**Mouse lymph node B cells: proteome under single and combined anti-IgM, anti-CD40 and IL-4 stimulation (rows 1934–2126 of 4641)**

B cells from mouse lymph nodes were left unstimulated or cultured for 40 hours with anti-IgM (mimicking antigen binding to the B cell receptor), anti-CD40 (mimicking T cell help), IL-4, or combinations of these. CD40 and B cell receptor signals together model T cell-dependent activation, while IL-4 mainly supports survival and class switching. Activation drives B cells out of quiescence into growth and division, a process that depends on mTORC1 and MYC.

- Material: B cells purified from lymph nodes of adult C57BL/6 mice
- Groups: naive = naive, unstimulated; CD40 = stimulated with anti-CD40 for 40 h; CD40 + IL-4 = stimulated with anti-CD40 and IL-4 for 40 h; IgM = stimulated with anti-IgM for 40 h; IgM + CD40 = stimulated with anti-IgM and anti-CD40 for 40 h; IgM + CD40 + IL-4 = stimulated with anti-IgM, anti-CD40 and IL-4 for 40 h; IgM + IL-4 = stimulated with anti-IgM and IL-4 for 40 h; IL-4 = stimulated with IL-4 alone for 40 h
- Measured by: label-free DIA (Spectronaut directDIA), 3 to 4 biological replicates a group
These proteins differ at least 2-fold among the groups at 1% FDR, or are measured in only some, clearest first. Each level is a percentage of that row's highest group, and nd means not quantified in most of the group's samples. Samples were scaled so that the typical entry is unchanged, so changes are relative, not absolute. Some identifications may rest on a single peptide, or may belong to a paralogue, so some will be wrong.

gene_name	protein_id	protein_name	naive	CD40	CD40 + IL-4	IgM	IgM + CD40	IgM + CD40 + IL-4	IgM + IL-4	IL-4
Cradd	O88843	Death domain-containing protein CRADD	39	36	100	21	25	64	78	62
Gns	Q8BFR4	N-acetylglucosamine-6-sulfatase	54	90	62	65	51	36	40	100
Eola1	Q9D1F3	Protein EOLA1	nd	83	nd	79	100	31	5	nd
P01680	P01680	Ig kappa chain V-IV region S107B	98	88	71	37	27	22	31	100
Mtfr1l	Q9CWE0	Mitochondrial fission regulator 1-like	100	64	62	33	33	37	45	92
Ckap2l	Q7TS74	Cytoskeleton-associated protein 2-like	nd	nd	60	36	34	67	100	11
Kif1b	Q60575	Kinesin-like protein KIF1B	13	11	76	39	45	63	100	61
Capza1	P47753	F-actin-capping protein subunit alpha-1	100	78	43	54	47	42	42	63
Smarcc2	Q6PDG5	SWI/SNF complex subunit SMARCC2	100	88	46	39	32	32	33	65
Ctnna1	P26231	Catenin alpha-1	19	45	54	94	90	100	93	44
Atp5pf	P97450	ATP synthase peripheral stalk subunit F6, mitochondrial	15	17	38	57	100	48	26	33
Atp1a4	Q9WV27	Sodium/potassium-transporting ATPase subunit alpha-4	62	69	11	100	nd	34	19	10
Auh	Q9JLZ3	Methylglutaconyl-CoA hydratase, mitochondrial	47	47	77	39	28	51	50	100
Prdm2	A2A7B5	A2A7PR domain containing 2, with ZNF domain	70	56	63	29	32	30	45	100
Hivep2	Q3UHF7	Transcription factor HIVEP2	56	47	33	12	13	12	26	100
Ect2	Q07139	Protein ECT2	nd	nd	76	63	90	93	100	21
Dsn1	Q9CYC5	Kinetochore-associated protein DSN1 homolog	nd	30	64	88	100	86	74	22
Pag1	Q3U1F9	Phosphoprotein associated with glycosphingolipid-enriched microdomains 1	81	99	65	42	36	52	53	100
Hadha	Q8BMS1	Trifunctional enzyme subunit alpha, mitochondrial	100	69	51	47	44	39	42	69
Naa15	Q80UM3	N-alpha-acetyltransferase 15, NatA auxiliary subunit	43	62	83	96	98	100	92	67
Mlh1	Q9JK91	DNA mismatch repair protein Mlh1	35	51	87	85	94	100	97	47
Cenph	Q9QYM8	Centromere protein H	nd	20	76	99	100	91	75	24
Gnaq	P21279	Guanine nucleotide-binding protein G(q) subunit alpha	35	22	66	24	7	29	51	100
Inppl1	Q6P549	Phosphatidylinositol 3,4,5-trisphosphate 5-phosphatase 2	100	5	35	6	12	45	33	9
Bcl2l11	O54918	Bcl-2-like protein 11	22	50	42	100	45	34	57	51
Rrn3	B2RS91	RNA polymerase I-specific transcription initiation factor RRN3	nd	13	100	39	74	67	91	27
Gga2	Q6P5E6	ADP-ribosylation factor-binding protein GGA2	100	65	61	31	28	34	33	80
Znf330	Q922H9	Zinc finger protein 330	22	57	95	54	66	83	100	69
Rpl10a	P53026	Large ribosomal subunit protein uL1	37	66	60	92	100	86	68	50
Naxe	Q8K4Z3	NAD(P)H-hydrate epimerase	100	82	46	46	36	37	43	70
Dnm2	P39054	Dynamin-2	100	78	46	53	48	38	36	71
Cep162	Q6ZQ06	Centrosomal protein of 162 kDa	2	100	25	16	18	13	9	41
Clcn7	O70496	H(+)/Cl(-) exchange transporter 7	100	67	55	25	23	38	40	86
Bcl10	Q9Z0H7	B-cell lymphoma/leukemia 10	100	91	66	35	63	49	33	70
Kif18b	Q6PFD6	Kinesin-like protein KIF18B	nd	nd	76	74	60	76	100	12
Clptm1	Q8VBZ3	Putative lipid scramblase CLPTM1	33	60	87	100	92	88	96	75
Arpc1b	Q9WV32	Actin-related protein 2/3 complex subunit 1B	100	98	52	67	52	43	38	76
Pecr	Q99MZ7	Peroxisomal trans-2-enoyl-CoA reductase	30	45	65	85	89	100	79	42
Mettl6	Q8BVH9	tRNA N(3)-cytidine methyltransferase METTL6	15	45	67	76	95	100	92	19
Lrrc58	Q3UGP9	Leucine-rich repeat-containing protein 58	nd	20	6	59	100	11	15	18
Arhgef6	Q8K4I3	Rho guanine nucleotide exchange factor 6	81	100	53	86	54	40	48	73
Ighg1	P01868	Ig gamma-1 chain C region secreted form	21	100	46	40	55	25	13	38
Dnajc9	Q91WN1	DnaJ homolog subfamily C member 9	100	94	43	61	48	44	46	67
Ddx59	Q9DBN9	Probable ATP-dependent RNA helicase DDX59	100	37	29	15	13	19	26	40
Ebi3	O35228	Interleukin-27 subunit beta	nd	nd	100	24	73	12	15	nd
Agap2	Q3UHD9	Arf-GAP with GTPase, ANK repeat and PH domain-containing protein 2	100	69	44	42	30	30	36	67
Hspa14	Q99M31	Heat shock 70 kDa protein 14	37	64	78	88	91	100	93	68
Rras	P10833	Ras-related protein R-Ras	100	67	28	41	35	27	23	41
Mindy1	Q76LS9	Ubiquitin carboxyl-terminal hydrolase MINDY-1	100	83	49	32	30	22	30	94
Oga	Q9EQQ9	Protein O-GlcNAcase	39	68	70	97	89	100	100	65
Ppp3cc	P48455	Serine/threonine-protein phosphatase 2B catalytic subunit gamma isoform	54	35	68	28	25	30	45	100
Racgap1	Q9WVM1	Rac GTPase-activating protein 1	nd	15	57	100	95	67	44	22
L3mbtl3	Q8BLB7	Lethal(3)malignant brain tumor-like protein 3	55	57	74	10	22	18	52	100
Git1	Q68FF6	ARF GTPase-activating protein GIT1	33	46	60	85	75	88	100	74
Nasp	Q99MD9	Nuclear autoantigenic sperm protein	34	44	73	77	89	100	90	43
Glrx5	Q80Y14	Glutaredoxin-related protein 5, mitochondrial	53	53	41	76	100	70	43	27
Atxn2	O70305	Ataxin-2	29	39	74	61	78	100	99	60
C3	P01027	Complement C3	41	100	14	10	8	15	4	62
Ino80b	Q99PT3	INO80 complex subunit B	41	53	100	29	32	41	83	92
Ubb/Ubc	P0CG49	Polyubiquitin-B	82	100	39	94	79	53	39	38
Eif5a	P63242	Eukaryotic translation initiation factor 5A-1	37	62	67	85	94	100	81	49
Fam32a	Q9CR80	Protein FAM32A	100	55	27	27	24	20	25	44
Ndc1	Q8VCB1	Nucleoporin NDC1	35	51	98	72	85	97	100	71
Cdc42	P60766	Cell division control protein 42 homolog	67	75	60	52	42	42	52	100
Actb	P60710	Actin, cytoplasmic 1	94	100	47	70	64	46	36	53
Mrpl34	Q99N91	Large ribosomal subunit protein bL34m	33	65	83	100	99	100	93	67
Akap1	O08715	A-kinase anchor protein 1, mitochondrial	nd	nd	87	22	69	94	100	nd
Acat2	Q8CAY6	Acetyl-CoA acetyltransferase, cytosolic	32	37	73	49	84	100	88	37
Myo15a	Q9QZZ4	Unconventional myosin-XV	nd	90	24	99	100	50	29	24
Eef1a1	P10126	Elongation factor 1-alpha 1	36	79	64	99	100	87	77	61
Yeats2	Q3TUF7	YEATS domain-containing protein 2	18	16	100	32	41	61	74	19
Nomo1	Q6GQT9	BOS complex subunit NOMO1	41	65	89	91	97	100	84	62
Cap1	P40124	Adenylyl cyclase-associated protein 1	100	98	50	62	48	43	43	84
Kif3a	P28741	Kinesin-like protein KIF3A	nd	nd	93	nd	nd	100	61	8
Slc25a15	Q9WVD5	Mitochondrial ornithine transporter 1	19	15	100	22	24	38	47	55
Arhgap27	A2AB59	Rho GTPase-activating protein 27	99	89	59	45	47	34	32	100
Traf3	Q60803	TNF receptor-associated factor 3	12	48	55	38	25	33	65	100
Ptprcap	Q64697	Protein tyrosine phosphatase receptor type C-associated protein	67	74	60	43	24	47	71	100
Pex13	Q9D0K1	Peroxisomal membrane protein PEX13	14	39	98	31	55	73	100	48
Kptn	Q8VCX6	KICSTOR complex protein kaptin	31	28	84	55	57	82	100	82
Derl3	Q9D8K3	Derlin-3	nd	nd	51	100	97	13	20	36
Sfr1	Q8BP27	Swi5-dependent recombination DNA repair protein 1 homolog	34	59	82	85	100	98	96	54
Gigyf1	Q99MR1	GRB10-interacting GYF protein 1	51	43	65	31	26	26	48	100
Faah	O08914	Fatty-acid amide hydrolase 1	100	56	21	14	14	10	14	34
Traf6	P70196	TNF receptor-associated factor 6	15	66	96	45	57	100	93	38
Rasa4	Q6PFQ7	Ras GTPase-activating protein 4	10	15	26	5	100	38	19	16
Capn2	O08529	Calpain-2 catalytic subunit	100	97	61	60	37	51	56	78
Dhx37	Q6NZL1	Q6DEAH (Asp-Glu-Ala-His) box polypeptide 37	36	61	83	80	100	95	90	62
Pttg1	Q9CQJ7	Securin	nd	25	70	85	99	95	100	33
Gsto1	O09131	Glutathione S-transferase omega-1	21	56	64	100	89	76	78	54
Kctd14	A0A0U1RPG8	A0A0U1Potassium channel tetramerisation domain containing 14	100	18	15	nd	nd	nd	nd	57
Nup50	Q9JIH2	Nuclear pore complex protein Nup50	39	59	100	82	90	100	99	68
Fam177a1	Q8BR63	Protein FAM177A1	26	52	52	100	84	90	61	53
Zup1	Q3T9Z9	Zinc finger-containing ubiquitin peptidase 1	14	16	81	13	18	30	88	100
Syce2	Q505B8	Synaptonemal complex central element protein 2	nd	nd	98	8	79	98	100	nd
Pla2g12a	Q9EPR2	Group XIIA secretory phospholipase A2	10	nd	84	nd	17	62	76	100
Cma1	P21844	Chymase	9	65	51	nd	nd	9	nd	100
Ahr	P30561	Aryl hydrocarbon receptor	nd	18	34	76	82	100	77	33
Rps16	P14131	Small ribosomal subunit protein uS9	35	67	81	96	96	100	87	65
Pdf	S4R2K0	Peptide deformylase, mitochondrial	24	35	56	83	100	77	64	40
Pnpla2	Q8BJ56	Patatin-like phospholipase domain-containing protein 2	58	23	60	18	30	31	48	100
Nol8	Q3UHX0	Nucleolar protein 8	35	56	93	73	87	98	100	71
Bnip3l	Q9Z2F7	BCL2/adenovirus E1B 19 kDa protein-interacting protein 3-like	23	53	77	92	97	93	100	55
Cenpe	Q6RT24	Centromere-associated protein E	nd	nd	78	100	94	93	94	16
Rpl31	P62900	Large ribosomal subunit protein eL31	34	69	76	98	97	100	88	74
Dnajc2	P54103	DnaJ homolog subfamily C member 2	37	53	84	73	76	95	100	79
Smarcad1	Q04692	SWI/SNF-related matrix-associated actin-dependent regulator of chromatin subfamily A containing DEAD/H box 1	35	51	82	92	100	97	98	59
Mrpl2	Q9D773	Large ribosomal subunit protein uL2m	37	51	92	77	80	91	100	72
Ugp2	Q91ZJ5	UTP--glucose-1-phosphate uridylyltransferase	100	84	40	56	49	43	40	59
Jund	P15066	Transcription factor JunD	32	39	100	48	51	81	96	77
Selenot	P62342	Thioredoxin reductase-like selenoprotein T	100	64	74	33	27	36	65	79
Arl1	P61211	ADP-ribosylation factor-like protein 1	81	100	36	96	87	58	37	44
Dpm1	O70152	Dolichol-phosphate mannosyltransferase subunit 1	100	81	51	49	45	45	41	68
Slc12a6	Q924N4	Solute carrier family 12 member 6	100	89	34	39	22	26	28	64
Smn1	P97801	Survival motor neuron protein	28	67	75	94	100	95	81	64
Wrnip1	Q91XU0	ATPase WRNIP1	54	35	79	71	90	99	100	61
Tbce	Q8CIV8	Tubulin-specific chaperone E	34	63	82	78	84	95	100	71
Psmd5	Q8BJY1	26S proteasome non-ATPase regulatory subunit 5	100	67	41	58	55	48	43	50
Haus3	Q8QZX2	HAUS augmin-like complex subunit 3	60	36	50	98	100	78	56	28
Rplp0	P14869	Large ribosomal subunit protein uL10	42	68	64	92	100	86	71	53
Gipc1	Q9Z0G0	PDZ domain-containing protein GIPC1	30	44	59	56	54	76	100	50
Lpcat1	Q3TFD2	Lysophosphatidylcholine acyltransferase 1	100	96	64	37	47	32	32	47
Rnft1	Q9DCN7	E3 ubiquitin-protein ligase RNFT1	14	27	100	45	30	95	72	83
Isca2	Q9DCB8	Iron-sulfur cluster assembly 2 homolog, mitochondrial	94	89	44	98	100	92	57	29
Scd4	Q6T707	Stearoyl-CoA desaturase 4	nd	nd	49	nd	62	100	73	14
Dynlt3	P56387	Dynein light chain Tctex-type 3	100	74	27	70	49	51	47	48
Hspbp1	Q99P31	Hsp70-binding protein 1	37	56	60	93	100	92	76	52
Bcar3	Q9QZK2	Breast cancer anti-estrogen resistance protein 3 homolog	52	60	74	34	33	33	40	100
Kdm2b	Q6P1G2	Lysine-specific demethylase 2B	38	42	65	89	97	100	88	56
Tmem131	O70472	Transmembrane protein 131	nd	12	49	30	100	64	69	27
Zmynd8	A2A483	A2Zinc finger, MYND-type containing 8	100	60	62	41	39	40	47	74
Rida	P52760	2-iminobutanoate/2-iminopropanoate deaminase	71	73	34	100	68	44	51	49
Sod2	P09671	Superoxide dismutase [Mn], mitochondrial	100	95	55	43	43	43	37	74
Ppfibp2	O35711	Liprin-beta-2	23	85	61	100	72	92	90	29
Trabd	Q99JY4	TraB domain-containing protein	100	52	47	45	34	39	39	71
Trim29	Q8R2Q0	Tripartite motif-containing protein 29	nd	nd	nd	nd	7	100	97	nd
Nabp2	Q8R2Y9	SOSS complex subunit B1	28	31	58	13	43	69	100	3
Zw10	O54692	Centromere/kinetochore protein zw10 homolog	33	48	84	92	91	99	100	53
Lsm12	Q9D0R8	Protein LSM12	30	65	100	74	87	94	88	91
Rchy1	Q9CR50	RING finger and CHY zinc finger domain-containing protein 1	100	47	95	42	25	42	80	99
Rps13	P62301	Small ribosomal subunit protein uS15	40	60	59	94	100	81	64	46
Zeb2	Q9R0G7	Zinc finger E-box-binding homeobox 2	nd	nd	100	13	31	49	77	82
Rhoa	Q9QUI0	Transforming protein RhoA	100	67	54	51	41	49	49	81
Asap1	Q9QWY8	Arf-GAP with SH3 domain, ANK repeat and PH domain-containing protein 1	87	87	74	47	40	59	69	100
Uchl5	Q9WUP7	Ubiquitin carboxyl-terminal hydrolase isozyme L5	43	56	73	88	99	100	85	51
Sc5d	O88822	Lathosterol oxidase	nd	32	26	62	94	100	45	8
Card11	Q8CIS0	Caspase recruitment domain-containing protein 11	100	62	40	45	35	31	41	60
Aimp1	P31230	Aminoacyl tRNA synthase complex-interacting multifunctional protein 1	40	66	76	93	100	97	87	60
Ptk2	P34152	Focal adhesion kinase 1	100	61	74	22	23	36	63	64
Rex1bd	Q9CYZ6	Required for excision 1-B domain-containing protein	nd	nd	26	64	100	91	46	12
Ttc7a	Q8BGB2	Tetratricopeptide repeat protein 7A	100	86	75	71	47	39	56	90
Ptprc	P06800	Receptor-type tyrosine-protein phosphatase C	88	100	42	57	42	47	48	77
Dapp1	Q9QXT1	Dual adapter for phosphotyrosine and 3-phosphotyrosine and 3-phosphoinositide	97	83	72	39	35	33	36	100
Serf2	P84102	Small EDRK-rich factor 2	27	100	49	67	59	31	13	21
Nbn	Q9R207	Nibrin	35	52	97	76	84	100	100	59
Bloc1s2	Q9CWG9	Biogenesis of lysosome-related organelles complex 1 subunit 2	61	14	59	100	69	60	50	67
Ptpa	P58389	Serine/threonine-protein phosphatase 2A activator	100	78	39	55	50	39	36	58
Amfr	Q9R049	E3 ubiquitin-protein ligase AMFR	23	47	100	92	84	83	96	77
Rwdd1	Q9CQK7	RWD domain-containing protein 1	28	75	47	85	100	81	56	40
Rere	Q80TZ9	Arginine-glutamic acid dipeptide repeats protein	54	24	97	15	35	53	61	100
Inpp4b	Q6P1Y8	Type II inositol 3,4-bisphosphate 4-phosphatase	84	100	37	15	nd	25	33	38
Thbs1	P35441	Thrombospondin-1	30	100	6	19	nd	nd	nd	21
Ascc3	E9PZJ8	Activating signal cointegrator 1 complex subunit 3	31	60	82	76	91	100	91	68
Extl3	Q9WVL6	Exostosin-like 3	nd	21	17	49	100	53	41	8
Nherf1	P70441	Na(+)/H(+) exchange regulatory cofactor NHE-RF1	100	94	50	61	52	42	49	76
Ccnb2	P30276	G2/mitotic-specific cyclin-B2	nd	nd	60	60	56	74	100	19
Gimap3	Q99MI6	GTPase IMAP family member 3	28	41	63	nd	nd	25	34	100
Fanca	Q9JL70	Fanconi anemia group A protein homolog	nd	nd	65	53	70	89	100	9
Cdk7	Q03147	Cyclin-dependent kinase 7	42	58	76	79	89	100	99	55
Ehd2	Q8BH64	EH domain-containing protein 2	59	70	34	100	83	59	62	45
Map3k3	Q61084	Mitogen-activated protein kinase kinase kinase 3	100	66	46	12	20	12	22	100
Det1	Q9D0A0	DET1 homolog	100	nd	nd	15	nd	10	12	39
Slc29a3	Q99P65	Equilibrative nucleoside transporter 3	21	46	32	100	90	36	36	27
Mrps26	Q80ZS3	Small ribosomal subunit protein mS26	35	62	80	96	100	96	85	63
Tagln2	Q9WVA4	Transgelin-2	46	58	52	100	96	66	65	41
Rps11	P62281	Small ribosomal subunit protein uS17	43	61	82	98	100	96	87	66
Plp2	Q9R1Q7	Proteolipid protein 2	45	61	69	4	62	80	95	100
Serpinf1	P97298	Pigment epithelium-derived factor	100	24	nd	nd	nd	15	nd	16
Tnip1	Q9WUU8	TNFAIP3-interacting protein 1	38	100	97	80	61	70	75	93
Cenpi	Q8K1K4	Centromere protein I	11	16	78	40	52	80	100	33
Klhl9	Q6ZPT1	Kelch-like protein 9	21	22	51	78	100	64	51	25
Cers5	Q9D6K9	Ceramide synthase 5	14	38	93	53	50	96	100	64
Cct4	P80315	T-complex protein 1 subunit delta	40	59	58	95	100	90	69	43
Bop1	P97452	Ribosome biogenesis protein BOP1	42	62	100	78	95	99	91	74
Cers4	Q9D6J1	Ceramide synthase 4	79	89	100	13	nd	84	88	89
Sgsh	Q9EQ07	Q3N-sulfoglucosamine sulfohydrolase	100	46	11	nd	nd	nd	nd	28
Rpap2	Q8VC34	Putative RNA polymerase II subunit B1 CTD phosphatase Rpap2	nd	27	84	40	48	83	100	64
Diaph3	Q9Z207	Protein diaphanous homolog 3	nd	nd	56	92	100	98	98	18
Kansl2	Q8BQR4	KAT8 regulatory NSL complex subunit 2	100	20	20	23	18	22	25	33
Numa1	E9Q7G0	Nuclear mitotic apparatus protein 1	100	81	55	53	43	43	48	76
Pdk3	Q922H2	[Pyruvate dehydrogenase (acetyl-transferring)] kinase isozyme 3, mitochondrial	36	45	52	100	83	93	89	46
Rrbp1	Q99PL5	Ribosome-binding protein 1	44	57	86	100	92	93	89	65
Hsf1	P38532	Heat shock factor protein 1	100	56	64	35	40	52	74	87